Phosphorylation sites in human MCF7 breast cancer cells: parental, long-term estrogen-deprived and tamoxifen-resistant lines

Parental MCF7 cells, an estrogen receptor-positive breast cancer line, were compared with two derived lines that model resistance to endocrine therapy. One was grown long-term without estrogen in phenol red-free medium with charcoal-stripped serum, mimicking aromatase inhibitor treatment. The other was kept in 4-hydroxytamoxifen, the active metabolite of tamoxifen. Phosphopeptides were enriched from whole-cell digests by iron-IMAC and quantified by data-independent acquisition.

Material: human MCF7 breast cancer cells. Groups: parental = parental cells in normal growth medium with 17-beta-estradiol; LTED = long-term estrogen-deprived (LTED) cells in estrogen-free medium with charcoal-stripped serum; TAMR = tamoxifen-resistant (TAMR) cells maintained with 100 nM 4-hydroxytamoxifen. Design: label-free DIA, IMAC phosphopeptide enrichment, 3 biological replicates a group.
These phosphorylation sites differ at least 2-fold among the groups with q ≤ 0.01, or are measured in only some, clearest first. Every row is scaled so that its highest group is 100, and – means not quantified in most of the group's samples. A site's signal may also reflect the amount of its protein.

SP3 Y657 – Transcription factor Sp3 [Q02447] — parental = 100, LTED = <1, TAMR = –
ZBED4 S624 – Zinc finger BED domain-containing protein 4 [O75132] — parental = 100, LTED = 99, TAMR = <1
TCEA3 S115 – Transcription elongation factor A protein 3 [O75764] — parental = 84, LTED = 3, TAMR = 100
TFRC S34 – Transferrin receptor protein 1 [P02786] — parental = 100, LTED = 3, TAMR = 55
LEO1 S66 – RNA polymerase-associated protein LEO1 [Q8WVC0] — parental = 7, LTED = 100, TAMR = 6
USP8 S718 – Ubiquitin carboxyl-terminal hydrolase 8 [P40818] — parental = 6, LTED = 100, TAMR = 6
MYO5A S1652 – Unconventional myosin-Va [Q9Y4I1] — parental = 5, LTED = 100, TAMR = 4
ITPR1 S1598 – Inositol 1,4,5-trisphosphate-gated calcium channel ITPR1 [Q14643] — parental = –, LTED = 100, TAMR = 2
USP8 T577 – Ubiquitin carboxyl-terminal hydrolase 8 [P40818] — parental = 6, LTED = 100, TAMR = 6
ARPP19 S23 – cAMP-regulated phosphoprotein 19 [P56211] — parental = 8, LTED = 100, TAMR = 6
TRPM7 S1404 – Transient receptor potential cation channel subfamily M member 7 [Q96QT4] — parental = 5, LTED = 100, TAMR = 7
TRPM7 S1476 – Transient receptor potential cation channel subfamily M member 7 [Q96QT4] — parental = 5, LTED = 100, TAMR = 4
TRPM7 S1504 – Transient receptor potential cation channel subfamily M member 7 [Q96QT4] — parental = 5, LTED = 100, TAMR = 5
DMXL2 S473 – DmX-like protein 2 [Q8TDJ6] — parental = 7, LTED = 100, TAMR = 6
LYSMD2 S24 – LysM and putative peptidoglycan-binding domain-containing protein 2 [Q8IV50] — parental = 6, LTED = 100, TAMR = 7
SH3BP4 S279 – SH3 domain-binding protein 4 [Q9P0V3] — parental = 9, LTED = 100, TAMR = 30
USP8 S392 – Ubiquitin carboxyl-terminal hydrolase 8 [P40818] — parental = 9, LTED = 100, TAMR = 9
GDAP1 S11 – Ganglioside-induced differentiation-associated protein 1 [Q8TB36] — parental = 10, LTED = 100, TAMR = 10
ACACA S80 – Acetyl-CoA carboxylase 1 [Q13085] — parental = 13, LTED = 100, TAMR = 13
SYTL2 S562 – Synaptotagmin-like protein 2 [Q9HCH5] — parental = 13, LTED = 100, TAMR = 13
KIAA1217 T470 – Sickle tail protein homolog [Q5T5P2] — parental = 75, LTED = 12, TAMR = 100
SORBS3 S530 – Vinexin [O60504] — parental = 17, LTED = 100, TAMR = 14
RTKN S543 – Rhotekin [Q9BST9] — parental = 100, LTED = 15, TAMR = 95
SNX1 S188 – Sorting nexin-1 [Q13596] — parental = 18, LTED = 100, TAMR = 16
HECTD1 S1772 – E3 ubiquitin-protein ligase HECTD1 [Q9ULT8] — parental = 15, LTED = 100, TAMR = 15
SCD S198 – Stearoyl-CoA desaturase [O00767] — parental = 20, LTED = 100, TAMR = 21
ARHGAP35 S1150 – Rho GTPase-activating protein 35 [Q9NRY4] — parental = 17, LTED = 100, TAMR = 20
SYTL2 S511 – Synaptotagmin-like protein 2 [Q9HCH5] — parental = 20, LTED = 100, TAMR = 17
STMN1 S16 – Stathmin [P16949] — parental = 18, LTED = 100, TAMR = 20
LAD1 S423 – Ladinin-1 [O00515] — parental = 91, LTED = 20, TAMR = 100
STMN1 S46 – Stathmin [P16949] — parental = 20, LTED = 100, TAMR = 24
SYTL2 S535 – Synaptotagmin-like protein 2 [Q9HCH5] — parental = 33, LTED = 100, TAMR = 26

Most of the sites that differ are highest in the estrogen-deprived cells, among them stathmin S16 and S46 (S16 is a known PAK1 substrate site) and sites on acetyl-CoA carboxylase 1 (S80) and stearoyl-CoA desaturase, which fits altered lipid metabolism in that line. Each line was grown in its own maintenance medium, so the differences combine long-term adaptation with current culture conditions. Site intensities are not corrected for changes in the level of the parent protein.